Mouse blood plasma proteins in haptoglobin-knockout and C57BL/6 mice before and 12 days after Trypanosoma brucei infection

Haptoglobin binds haemoglobin released from red cells, and trypanosomes are thought to acquire haem by internalising this complex through their haptoglobin–haemoglobin receptor. In this study, however, trypanosomes still internalised haemoglobin in haptoglobin-knockout mice, showing that haptoglobin is dispensable for this uptake. Plasma from tail-tip blood of haptoglobin-knockout mice on a C57BL/6 background and of control C57BL/6 mice was analysed before infection and 12 days after infection with wild-type bloodstream-form T. b. brucei, during the second wave of parasitaemia.

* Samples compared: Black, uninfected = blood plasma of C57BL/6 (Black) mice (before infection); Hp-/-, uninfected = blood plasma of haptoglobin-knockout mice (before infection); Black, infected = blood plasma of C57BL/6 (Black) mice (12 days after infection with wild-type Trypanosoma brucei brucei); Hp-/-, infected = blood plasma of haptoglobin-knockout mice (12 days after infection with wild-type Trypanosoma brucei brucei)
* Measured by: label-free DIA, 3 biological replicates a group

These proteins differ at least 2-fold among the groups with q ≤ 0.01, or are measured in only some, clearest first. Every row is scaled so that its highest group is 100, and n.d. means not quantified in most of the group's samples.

| gene | protein | Black, uninfected | Hp-/-, uninfected | Black, infected | Hp-/-, infected |
| --- | --- | --- | --- | --- | --- |
| Hp | Haptoglobin | <1 | <1 | 100 | <1 |
| Saa2 | Serum amyloid A-2 protein | <1 | <1 | 100 | 33 |
| Ighv9-1 | Immunoglobulin heavy variable 9-1 | 4 | <1 | 94 | 100 |
| Serpina1e | Alpha-1-antitrypsin 1-5 | <1 | 100 | 4 | 29 |
| Saa1 | Serum amyloid A-1 protein | <1 | 1 | 100 | 43 |
| Igkv6-32 | Immunoglobulin kappa variable 6-32 | 2 | <1 | 100 | 54 |
| Orm2 | Alpha-1-acid glycoprotein 2 | 1 | 1 | 100 | 54 |
| Ighg2c | Immunoglobulin heavy constant gamma 2C | 5 | <1 | 100 | 98 |
| P04945 | Ig kappa chain V-VI region NQ2-6.1 | 6 | 1 | 100 | 75 |
| Ighv6-6 | Immunoglobulin heavy variable 6-6 | 4 | 1 | 100 | 55 |
| Ckm | Creatine kinase M-type | 1 | 2 | 58 | 100 |
| Igkv17-127 | Immunoglobulin kappa variable 17-127 | 3 | 3 | 67 | 100 |
| Ighv1-50 | Immunoglobulin heavy variable 1-50 | 6 | 2 | 96 | 100 |
| Igkv6-25 | Immunoglobulin kappa chain variable 6-25 | 11 | 4 | 78 | 100 |
| Ctss | Cathepsin S | 6 | 4 | 100 | 50 |
| Ighv9-4 | Immunoglobulin heavy variable 9-4 | 5 | 3 | 100 | 68 |
| Ighg3 | Ig gamma-3 chain C region | 9 | 4 | 100 | 64 |
| Il18bp | Interleukin-18-binding protein | 8 | 5 | 100 | 65 |
| Igkv9-124 | Immunoglobulin kappa chain variable 9-124 | 3 | 3 | 100 | 57 |
| Igkv4-58 | Immunoglobulin kappa variable 4-58 | 15 | 5 | 64 | 100 |
| Igkv16-104 | Immunoglobulin kappa variable 16-104 | 11 | 4 | 100 | 79 |
| Ighv5-15 | Immunoglobulin heavy variable 5-15 | 2 | 2 | 100 | 53 |
| Ighv2-9-1 | Immunoglobulin heavy variable 2-9-1 | 11 | 3 | 60 | 100 |
| Igkv4-72 | Immunoglobulin kappa chain variable 4-72 | 6 | 3 | 92 | 100 |
| Igkv13-84 | Immunoglobulin kappa chain variable 13-84 | 6 | 3 | 100 | 81 |
| Mup3 | Major urinary protein 3 | 8 | 100 | 2 | 19 |
| P01671 | Ig kappa chain V-III region PC 7175 | 14 | 5 | 100 | 80 |
| Ighv1-43 | Immunoglobulin heavy variable V1-43 | 16 | 4 | 100 | 98 |
| Ighv1-77 | Immunoglobulin heavy variable 1-77 | 7 | 4 | 100 | 65 |
| Pvalb | Parvalbumin alpha | 5 | 3 | 64 | 100 |
| Igkv6-20 | Immunoglobulin kappa variable 6-20 | 12 | 4 | 100 | 62 |
| Igkv12-46 | Immunoglobulin kappa variable 12-46 | 17 | 6 | 100 | 95 |
| Ighv1-59 | Immunoglobulin heavy variable V1-59 | 11 | 2 | 100 | 88 |
| Ighv1-81 | Immunoglobulin heavy variable 1-81 | 20 | 6 | 81 | 100 |
| P01660 | Ig kappa chain V-III region PC 3741/TEPC 111 | 22 | 2 | 68 | 100 |
| Ctrb1 | Chymotrypsinogen B | 4 | 6 | 35 | 100 |
| Igkv6-13 | Immunoglobulin kappa variable 6-13 | 11 | 4 | 81 | 100 |
| Ighv1-82 | Immunoglobulin heavy variable 1-82 | 15 | 5 | 82 | 100 |
| Ighv1-76 | Immunoglobulin heavy variable 1-76 | n.d. | 2 | 100 | 68 |
| P06330 | Ig heavy chain V region AC38 205.12 | 18 | 3 | 77 | 100 |
| Ighv14-1 | Immunoglobulin heavy variable 14-1 | 5 | 5 | 66 | 100 |
| Ighv1-55 | Immunoglobulin heavy variable 1-55 | 9 | 3 | 100 | 89 |
| Ighv5-9-1 | Immunoglobulin heavy variable 5-9-1 | 15 | 6 | 94 | 100 |
| P01656 | Ig kappa chain V-III region MOPC 70 | 17 | 4 | 100 | 70 |
| Igkv12-38 | Immunoglobulin kappa chain variable 12-38 | 3 | n.d. | 48 | 100 |
| Igkv14-111 | Ig kappa chain V-V region L6 | 21 | 6 | 100 | 81 |
| Col11a2 | Collagen alpha-2(XI) chain | 46 | 100 | 4 | 13 |
| Mup10 | Major urinary protein 10 | 22 | 100 | 3 | 35 |
| C7 | Complement component C7 | 37 | 100 | 9 | 34 |
| Igkv6-15 | Immunoglobulin kappa variable 6-15 | 8 | 7 | 100 | 82 |
| P01663 | Ig kappa chain V-III region PC 4050 | 11 | 7 | 100 | 81 |
| Igkv4-57 | Immunoglobulin kappa variable 4-57 | 11 | 5 | 100 | 91 |
| Igkv1-135 | Immunoglobulin kappa variable 1-135 | 23 | 11 | 85 | 100 |
| Ighm | Immunoglobulin heavy constant mu | 15 | 9 | 100 | 87 |
| P01665 | Ig kappa chain V-III region PC 7043 | 19 | 5 | 71 | 100 |
| Ighv1-39 | Immunoglobulin heavy variable 1-39 | 12 | 6 | 100 | 76 |
| Ctrl | Chymopasin | 14 | 5 | 32 | 100 |
| Igkv6-14 | Immunoglobulin kappa variable 6-14 | 17 | 11 | 85 | 100 |
| P18525 | Ig heavy chain V region 5-84 | 19 | 8 | 86 | 100 |
| Cd5l | CD5 antigen-like | 18 | 9 | 89 | 100 |
| P01647 | Ig kappa chain V-V region HP 124E1 | 17 | 6 | 59 | 100 |
| Ighv6-3 | Immunoglobulin heavy variable 6-3 | 23 | 7 | 100 | 96 |
| Glycam1 | Glycosylation-dependent cell adhesion molecule 1 | 100 | 29 | 21 | 10 |
| Igkv8-28 | Immunoglobulin kappa variable 8-28 | 12 | 6 | 58 | 100 |
| Igfbp5 | Insulin-like growth factor-binding protein 5 | 97 | 100 | 14 | 6 |
| Igkv12-41 | Immunoglobulin kappa chain variable 12-41 | 10 | 6 | 99 | 100 |
| P18528 | Ig heavy chain V region 6.96 | 20 | 11 | 82 | 100 |
| Igkv5-48 | Immunoglobulin kappa variable 5-48 | 33 | 11 | 100 | 73 |
| Cd14 | Monocyte differentiation antigen CD14 | 8 | 8 | 100 | 32 |
| Igkv12-44 | Immunoglobulin kappa variable 12-44 | 17 | 6 | 100 | 99 |
| Igkv8-30 | Immunoglobulin kappa chain variable 8-30 | 18 | 9 | 66 | 100 |
| Ighv1-4 | Immunoglobulin heavy variable 1-4 | 13 | 6 | 58 | 100 |
| Ighv3-1 | Immunoglobulin heavy variable 3-1 | 14 | 9 | 80 | 100 |
| Apcs | Serum amyloid P-component | 9 | 10 | 100 | 56 |
| Vnn1 | Pantetheinase | 100 | 75 | 11 | 21 |
| Ighv8-5 | Immunoglobulin heavy variable V8-5 | 14 | 11 | 100 | 63 |
| Igkv4-63 | Immunoglobulin kappa variable 4-63 | 14 | 7 | 100 | 69 |
| A2m | Alpha-2-macroglobulin-P | 100 | 34 | 22 | 10 |
| P03976 | Ig kappa chain V-II region 17S29.1 | 18 | 8 | 64 | 100 |
| Ccl8 | C-C motif chemokine 8 | 9 | 25 | 95 | 100 |
| Adipoq | Adiponectin | 100 | 30 | 18 | 12 |
| Ighv5-4 | Immunoglobulin heavy variable 5-4 | 13 | 6 | 72 | 100 |
| P01630 | Ig kappa chain V-II region 7S34.1 | 14 | 9 | 100 | 99 |
| Ctsc | Dipeptidyl peptidase 1 | 9 | n.d. | 100 | 62 |
| Psmb9 | Proteasome subunit beta type-9 | 44 | 12 | 100 | 79 |
| Ighv14-2 | Immunoglobulin heavy variable 14-2 | 11 | 8 | 99 | 100 |
| Ighv1-31 | Immunoglobulin heavy variable 1-31 | 31 | 13 | 79 | 100 |
| Cst6 | Cystatin E/M | 54 | 100 | 13 | 17 |
| F11 | Coagulation factor XI | 39 | 100 | 10 | 16 |
| Ighv5-12 | Immunoglobulin heavy variable 5-12 | 18 | 5 | 38 | 100 |
| Ighv1-5 | Immunoglobulin heavy variable V1-5 | 9 | 5 | 100 | 50 |
| Ighv9-3 | Immunoglobulin heavy variable V9-3 | 6 | n.d. | 100 | 74 |
| Igkv4-68 | Immunoglobulin kappa variable 4-68 | 9 | 4 | 100 | 60 |
| Ifi30 | Gamma-interferon-inducible lysosomal thiol reductase | 12 | 22 | 95 | 100 |
| Psmb5 | Proteasome subunit beta type-5 | 100 | 79 | 16 | 23 |
| Cela2a | Chymotrypsin-like elastase family member 2A | 18 | 12 | 21 | 100 |
| Thbs4 | Thrombospondin-4 | 58 | 100 | 15 | 23 |
| Comp | Cartilage oligomeric matrix protein | 46 | 100 | 10 | 16 |
| Timp2 | Metalloproteinase inhibitor 2 | 70 | 100 | 8 | 29 |
| Jchain | Immunoglobulin J chain | 19 | 15 | 100 | 99 |
| Igkv5-39 | Immunoglobulin kappa variable 5-39 | 28 | 9 | 88 | 100 |
| Igkv9-120 | Immunoglobulin kappa chain variable 9-120 | 11 | 6 | 100 | 78 |
| Pla2g7 | Platelet-activating factor acetylhydrolase | 19 | 13 | 100 | 49 |
| F13b | Coagulation factor XIII B chain | 100 | 74 | 20 | 24 |
| Lifr | Leukemia inhibitory factor receptor | 48 | 100 | 16 | 24 |
| Igkv6-23 | Immunoglobulin kappa variable 6-23 | 16 | 12 | 86 | 100 |
| Igkv4-53 | Immunoglobulin kappa variable 4-53 | 15 | 9 | 100 | 100 |
| Ighv10-1 | Immunoglobulin heavy variable 10-1 | 32 | 17 | 100 | 80 |
| Ezr | Ezrin | 6 | 12 | 100 | 59 |
| Mgam | Maltase-glucoamylase | 100 | 54 | 20 | 21 |
| Igkv13-85 | Immunoglobulin kappa chain variable 13-85 | 7 | n.d. | 87 | 100 |
| Igkc | Immunoglobulin kappa constant | 18 | 9 | 75 | 100 |
| Vcam1 | Vascular cell adhesion protein 1 | 17 | 15 | 100 | 56 |
| Fap | Prolyl endopeptidase FAP | 62 | 100 | 18 | 22 |
| Icam1 | Intercellular adhesion molecule 1 | 20 | 16 | 100 | 60 |
| Lipc | Hepatic triacylglycerol lipase | 89 | 100 | 19 | 28 |
| F13a1 | Coagulation factor XIII A chain | 100 | 59 | 10 | 13 |
| Clec11a | C-type lectin domain family 11 member A | 46 | 100 | 16 | 26 |
| Igkv3-2 | Immunoglobulin kappa variable 3-2 | 8 | 8 | 100 | 60 |
| Ighv1-42 | Immunoglobulin heavy variable V1-42 | 6 | n.d. | 77 | 100 |
| Postn | Periostin | 66 | 100 | 19 | 24 |
| Igkv3-7 | Immunoglobulin kappa variable 3-7 | 24 | 6 | 100 | 51 |
| Ncam1 | Neural cell adhesion molecule 1 | 100 | 71 | 20 | 25 |
| Igkv8-18 | Immunoglobulin kappa variable 8-18 | 9 | n.d. | 60 | 100 |
| Ighv2-5 | Immunoglobulin heavy variable 2-5 | 18 | 15 | 100 | 87 |
| Mmp2 | 72 kDa type IV collagenase | 84 | 100 | 20 | 33 |
| Umod | Uromodulin | 100 | 46 | 15 | 27 |
| Prg4 | Proteoglycan 4 | 21 | 18 | 100 | 80 |
| Cpb1 | Carboxypeptidase B | 6 | n.d. | 45 | 100 |
| Loxl1 | Lysyl oxidase homolog 1 | 73 | 100 | 15 | 25 |
| Igkv10-94 | Immunoglobulin kappa variable 10-94 | 16 | 12 | 70 | 100 |
| Psmb10 | Proteasome subunit beta type-10 | 43 | 21 | 100 | 89 |
| Igkv1-122 | Immunoglobulin kappa chain variable 1-122 | 31 | 17 | 79 | 100 |
| Sfn | 14-3-3 protein sigma | 100 | 48 | 12 | 27 |
| Chil3 | Chitinase-like protein 3 | 24 | 16 | 93 | 100 |
| H2-Q4 | Histocompatibility 2, Q region locus 4 | 23 | 20 | 100 | 82 |
| Gsn | Gelsolin | 100 | 61 | 25 | 26 |
| Axl | Tyrosine-protein kinase receptor UFO | 13 | 21 | 100 | 53 |
| Antxr2 | Anthrax toxin receptor 2 | 97 | 100 | 16 | 27 |
| Ces3a | Carboxylesterase 3A | 22 | 100 | 13 | 61 |
| Psmb6 | Proteasome subunit beta type-6 | 100 | 76 | 23 | 28 |
| Igfals | Insulin-like growth factor-binding protein complex acid labile subunit | 100 | 96 | 24 | 23 |
| Iglc1 | Ig lambda-1 chain C region | 31 | 14 | 100 | 75 |
| Lcp1 | Plastin-2 | 34 | 24 | 100 | 74 |
| Ppic | Peptidyl-prolyl cis-trans isomerase C | 48 | 100 | 18 | 25 |
| Clec3b | Tetranectin | 100 | 100 | 22 | 33 |
| Fgl2 | Fibroleukin | n.d. | 15 | 100 | 66 |
| Fah | Fumarylacetoacetase | 20 | 16 | 100 | 80 |
| Ighv8-8 | Immunoglobulin heavy variable 8-8 | 12 | 12 | 70 | 100 |
| Ighg2b | Immunoglobulin heavy constant gamma 2B | 73 | 18 | 88 | 100 |
| Serpina1d | Alpha-1-antitrypsin 1-4 | 100 | 61 | 26 | 32 |
| C8g | Complement component C8 gamma chain | 23 | 100 | 24 | 48 |
| Il2rg | Cytokine receptor common subunit gamma | 20 | 19 | 100 | 66 |
| Reg3g | Regenerating islet-derived protein 3-gamma | 100 | 52 | 25 | 17 |
| C8b | Complement component C8 beta chain | 22 | 100 | 22 | 50 |
| Islr | Immunoglobulin superfamily containing leucine-rich repeat protein | 56 | 100 | 17 | 24 |
| Pi16 | Peptidase inhibitor 16 | 100 | 59 | 29 | 30 |
| Ang | Angiogenin | 36 | 21 | 100 | 82 |
| C8a | Complement component C8 alpha chain | 25 | 100 | 22 | 47 |
| P01804 | Ig heavy chain V-III region HPC76 | 25 | 14 | 100 | 83 |
| Igf1 | Insulin-like growth factor 1 | 75 | 100 | 29 | 23 |
| Lum | Lumican | 87 | 100 | 29 | 40 |
| Mstn | Growth/differentiation factor 8 | 100 | 100 | 27 | 21 |
| Ighv5-16 | Immunoglobulin heavy variable 5-16 | 24 | 13 | 51 | 100 |
| Ca3 | Carbonic anhydrase 3 | 17 | 17 | 91 | 100 |
| Got1 | Aspartate aminotransferase, cytoplasmic | 30 | 22 | 100 | 70 |
| Neo1 | Neogenin | 81 | 100 | 20 | 34 |
| Igfbp3 | Insulin-like growth factor-binding protein 3 | 100 | 100 | 36 | 28 |
| Pdgfra | Platelet-derived growth factor receptor alpha | 68 | 100 | 21 | 35 |
| Vasn | Vasorin | 73 | 100 | 20 | 30 |
| Ighv1-62-2 | Immunoglobulin heavy variable 1-62-2 | 37 | 18 | 100 | 93 |
| Psme1 | Proteasome activator complex subunit 1 | 29 | 25 | 100 | 84 |
| Bpgm | Bisphosphoglycerate mutase | 100 | 84 | 22 | 29 |
| Ighv5-17 | Immunoglobulin heavy variable 5-17 | 27 | 21 | 87 | 100 |
| Mpo | Myeloperoxidase | 20 | 22 | 98 | 100 |
| Fcn1 | Ficolin-1 | 100 | 58 | 25 | 26 |
| Ltf | Lactotransferrin | 28 | 29 | 100 | 100 |
| Ttr | Transthyretin | 100 | 89 | 31 | 40 |
| Mmp8 | Neutrophil collagenase | 14 | n.d. | 93 | 100 |
| Col6a3 | Collagen, type VI, alpha 3 | 43 | 100 | 18 | 32 |
| Adh5 | Alcohol dehydrogenase class-3 | 100 | 89 | 21 | 20 |
| Serpina6 | Corticosteroid-binding globulin | 100 | 38 | 28 | 30 |
| Nid1 | Nidogen-1 | 26 | 47 | 100 | 82 |
| P01675 | Ig kappa chain V-VI region XRPC 44 | 100 | 18 | 45 | 35 |
| Ighv1-15 | Immunoglobulin heavy variable 1-15 | 30 | 15 | 94 | 100 |
| Cela1 | Chymotrypsin-like elastase family member 1 | 59 | 26 | 25 | 100 |
| Nrp1 | Neuropilin-1 | 50 | 100 | 30 | 32 |
| Afm | Afamin | 100 | 78 | 37 | 35 |
| Amy2a5 | Pancreatic alpha-amylase 2a5 | 52 | 26 | 39 | 100 |
| Mertk | Tyrosine-protein kinase Mer | 40 | 21 | 100 | 60 |
| Hba | Hemoglobin subunit alpha | 100 | 100 | 27 | 35 |
| Serpina3k | Serine protease inhibitor A3K | 63 | 100 | 19 | 31 |
| Hbb-bs | Beta-globin | 100 | 79 | 27 | 34 |
| Fgl1 | Fibrinogen-like protein 1 | 25 | 34 | 62 | 100 |
| Ace | Angiotensin-converting enzyme | 82 | 100 | 30 | 49 |
| Egfr | Epidermal growth factor receptor | 31 | 100 | 24 | 52 |
| Alb | Albumin | 100 | 79 | 29 | 36 |
| L1cam | Neural cell adhesion molecule L1 | 100 | 62 | 18 | 53 |
| Gp1ba | Platelet glycoprotein Ib alpha chain | 100 | 44 | 26 | 25 |
| Chit1 | Chitotriosidase-1 | 100 | 72 | 25 | 33 |
| Bche | Cholinesterase | 100 | 39 | 36 | 28 |
| Albfm1 | Albumin superfamily member 1 | 80 | 100 | 32 | 40 |
| Ces2e | Pyrethroid hydrolase Ces2e | 42 | 100 | 26 | 34 |
| Angptl3 | Angiopoietin-related protein 3 | 100 | 78 | 25 | 34 |
| Il1rap | Interleukin-1 receptor accessory protein | 100 | 98 | 35 | 44 |
| Apof | Apolipoprotein F | 28 | 49 | 87 | 100 |
| Prdx2 | Peroxiredoxin-2 | 80 | 100 | 27 | 38 |
| Apoc3 | Apolipoprotein C-III | 100 | 99 | 32 | 32 |
| Col12a1 | Collagen alpha-1(XII) chain | 47 | 100 | 25 | 24 |
| Ctsz | Cathepsin Z | 34 | 33 | 100 | 91 |
| Cfhr4 | Complement factor H-related 4 | 68 | 100 | 31 | 43 |
| Serpina1b | Alpha-1-antitrypsin 1-2 | 100 | 74 | 30 | 38 |
| Dhrs11 | Dehydrogenase/reductase SDR family member 11 | 64 | 100 | 29 | 22 |
| Hpx | Hemopexin | 29 | 42 | 100 | 84 |
| Alad | Delta-aminolevulinic acid dehydratase | 25 | 37 | 100 | 59 |
| Cpn2 | Carboxypeptidase N subunit 2 | 100 | 80 | 33 | 37 |
| Rbp4 | Retinol-binding protein 4 | 99 | 100 | 33 | 42 |
| Lbp | Lipopolysaccharide-binding protein | 36 | 36 | 100 | 96 |
| Ecm1 | Extracellular matrix protein 1 | 100 | 81 | 34 | 41 |
| Psme2 | Proteasome activator complex subunit 2 | 29 | n.d. | 100 | 70 |
| Mug1 | Murinoglobulin-1 | 64 | 100 | 27 | 45 |
| Cpn1 | Carboxypeptidase N catalytic chain | 100 | 86 | 37 | 38 |
| Xdh | Xanthine dehydrogenase/oxidase | 80 | 34 | 100 | 92 |
| Lpl | Lipoprotein lipase | 24 | 26 | 48 | 100 |
| Reln | Reelin | 72 | 100 | n.d. | 27 |
| Cfd | Complement factor D | 100 | 70 | 44 | 31 |
| Csf1r | Macrophage colony-stimulating factor 1 receptor | 49 | 31 | 100 | 87 |
| C6 | Complement component C6 | 29 | 80 | 78 | 100 |
| Apoe | Apolipoprotein E | 42 | 100 | 36 | 57 |
| Klkb1 | Plasma kallikrein | 100 | 98 | 33 | 41 |
| Apom | Apolipoprotein M | 100 | 99 | 36 | 49 |
| Cd248 | Endosialin | 79 | 100 | 34 | 42 |
| Col6a1 | Collagen alpha-1(VI) chain | 31 | 100 | n.d. | 26 |
| Apoc1 | Apolipoprotein C-I | 76 | 100 | 33 | 50 |
| Pcolce | Procollagen C-endopeptidase enhancer 1 | 31 | 100 | 30 | 26 |
| Ctsd | Cathepsin D | 28 | 29 | 100 | 60 |
| Ighv7-3 | Immunoglobulin heavy variable 7-3 | 45 | 34 | 100 | 63 |
| Cd93 | Complement component C1q receptor | 56 | 100 | 32 | 33 |
| Ca2 | Carbonic anhydrase 2 | 100 | 66 | 38 | 33 |
| Sptb | Spectrin beta chain, erythrocytic | n.d. | 100 | 25 | n.d. |
| C3 | Complement C3 | 100 | 83 | 37 | 43 |
| Pgm2 | Phosphopentomutase | 100 | 81 | 52 | 28 |
| Iglv1 | Ig lambda-1 chain V region | 59 | 27 | 100 | 90 |
| Hbq1b | Globin d1 | 100 | 84 | 30 | 36 |
| Serpinf1 | Pigment epithelium-derived factor | 89 | 100 | 40 | 60 |
| Psap | Prosaposin | 40 | 30 | 100 | 69 |
| Mup20 | Major urinary protein 20 | n.d. | 100 | n.d. | 21 |
| Gpld1 | Phosphatidylinositol-glycan-specific phospholipase D | 100 | 64 | 33 | 37 |
| Extl2 | Exostosin-like 2 | 75 | 100 | 33 | 35 |
| Saa4 | Serum amyloid A-4 protein | 37 | 77 | 95 | 100 |
| Sod3 | Extracellular superoxide dismutase [Cu-Zn] | 100 | 69 | 36 | 51 |
| Masp1 | Mannan-binding lectin serine protease 1 | 85 | 100 | 40 | 48 |
| Hsp90aa1 | Heat shock protein HSP 90-alpha | 37 | 40 | 96 | 100 |
| Ptgds | Prostaglandin-H2 D-isomerase | 100 | 88 | 28 | 33 |
| Fbln1 | Fibulin-1 | 100 | 81 | 39 | 42 |
| Psmb8 | Proteasome subunit beta type-8 | 69 | 34 | 94 | 100 |
| Eef1g | Elongation factor 1-gamma | 32 | 43 | 80 | 100 |
| Serpina3n | Serine protease inhibitor A3N | 45 | 38 | 100 | 71 |
| Ces1c | Carboxylesterase 1C | 100 | 64 | 30 | 33 |
| Cat | Catalase | 100 | 83 | 40 | 36 |
| Grn | Progranulin | 33 | 46 | 100 | 85 |
| Lrg1 | Leucine-rich HEV glycoprotein | 37 | 51 | 98 | 100 |
| Man2b1 | Lysosomal alpha-mannosidase | 100 | 91 | 42 | 47 |
| Mdh1 | Malate dehydrogenase, cytoplasmic | 38 | 34 | 77 | 100 |
| C2 | Complement C2 | 34 | 58 | 100 | 75 |
| Mbl2 | Mannose-binding protein C | 100 | 93 | 44 | 53 |
| Tb11.v5.1059 | 40S ribosomal protein S4, putative | 38 | 34 | 100 | 67 |
| Gpx3 | Glutathione peroxidase 3 | 100 | 78 | 34 | 55 |
| Masp2 | Mannan-binding lectin serine protease 2 | 97 | 100 | 44 | 50 |
| Itih3 | Inter-alpha-trypsin inhibitor heavy chain H3 | 42 | 40 | 100 | 75 |
| Serpina1a | Alpha-1-antitrypsin 1-1 | 91 | 100 | 43 | 51 |
| Ptprg | Receptor-type tyrosine-protein phosphatase gamma | 86 | 100 | 36 | 43 |
| Mbl1 | Mannose-binding protein A | 78 | 100 | 38 | 52 |
| Efemp1 | EGF-containing fibulin-like extracellular matrix protein 1 | 100 | 66 | 50 | 38 |
| Apoc4 | Apolipoprotein C-IV | 62 | 100 | 40 | 47 |
| Pgam2 | Phosphoglycerate mutase 2 | 43 | 41 | 85 | 100 |
| Hsp90ab1 | Heat shock protein HSP 90-beta | 44 | 42 | 89 | 100 |
| Ighv1-49 | Immunoglobulin heavy variable 1-49 | n.d. | n.d. | 18 | 100 |
| Actc1 | Actin, alpha cardiac muscle 1 | 50 | 49 | 100 | 94 |
| Agt | Angiotensinogen | 100 | 71 | 45 | 56 |
| Ctse | Cathepsin E | 58 | 41 | 100 | 65 |
| Apoa1 | Apolipoprotein A-I | 93 | 100 | 43 | 53 |
| Gpx5 | Epididymal secretory glutathione peroxidase | 100 | 84 | 43 | 51 |
| Apod | Apolipoprotein D | 100 | 63 | 55 | 43 |
| Serpina3c | Serine protease inhibitor A3C | 99 | 100 | 45 | 54 |
| Coro1a | Coronin-1A | 43 | 50 | 100 | 99 |
| Tnc | Tenascin | 71 | 100 | 42 | 43 |
| Fbln5 | Fibulin-5 | 91 | 100 | 43 | 54 |
| Ghr | Growth hormone receptor | 83 | 100 | 52 | 44 |
| Serpinc1 | Antithrombin-III | 100 | 79 | 48 | 50 |
| Hsp90b1 | Endoplasmin | 52 | 49 | 100 | 93 |
| Pzp | Pregnancy zone protein | 100 | 74 | 43 | 44 |
| Erap1 | Endoplasmic reticulum aminopeptidase 1 | 62 | 44 | 100 | 80 |
| Serpinf2 | Alpha-2-antiplasmin | 100 | 81 | 48 | 51 |
| F2 | Prothrombin | 100 | 75 | 45 | 50 |
| Apoh | Beta-2-glycoprotein 1 | 100 | 81 | 49 | 60 |
| Plxdc2 | Plexin domain-containing protein 2 | 100 | 97 | 48 | 56 |
| Gpx1 | Glutathione peroxidase 1 | 83 | 100 | 50 | 54 |
| Amy1 | Alpha-amylase 1 | 100 | 83 | 49 | 57 |
| H2-K1 | H-2 class I histocompatibility antigen, K-B alpha chain | n.d. | n.d. | 100 | 62 |
| Igkv1-117 | Immunoglobulin kappa variable 1-117 | n.d. | n.d. | 36 | 100 |
| Igkv5-37 | Immunoglobulin kappa variable 5-37 | n.d. | n.d. | 100 | 43 |
| Ighv1-20 | Immunoglobulin heavy variable V1-20 | n.d. | n.d. | 39 | 100 |
| H2-Ab1 | H-2 class II histocompatibility antigen, A-D beta chain | n.d. | n.d. | 100 | 55 |
| Ccl9 | C-C motif chemokine 9 | n.d. | n.d. | 59 | 100 |
| Lrrc15 | Leucine-rich repeat-containing protein 15 | 100 | 56 | n.d. | n.d. |
| Ak1 | Adenylate kinase isoenzyme 1 | n.d. | n.d. | 50 | 100 |
| Napsa | Napsin-A | n.d. | n.d. | 100 | 62 |
| Fabp3 | Fatty acid-binding protein, heart | n.d. | n.d. | 67 | 100 |
| Cd74 | H-2 class II histocompatibility antigen gamma chain | n.d. | n.d. | 100 | 68 |
| Mb | Myoglobin | n.d. | n.d. | 87 | 100 |
| Iqgap1 | Ras GTPase-activating-like protein IQGAP1 | n.d. | n.d. | n.d. | 100 |
| Reg3b | Regenerating islet-derived protein 3-beta | 100 | n.d. | n.d. | n.d. |

Haptoglobin reaches a high level only in infected control mice. Serum amyloid A proteins and alpha-1-acid glycoprotein also peak there and rise less in infected knockout mice, while many immunoglobulin variable and constant chains rise in infected mice of both genotypes, consistent with an ongoing antibody response by day 12. Creatine kinase M-type also increases with infection, most in knockout mice. Alpha-1-antitrypsin 1-5 and major urinary protein 3 are highest in uninfected knockout mice, differences that could reflect the separately derived knockout line or sex of the animals rather than haptoglobin itself.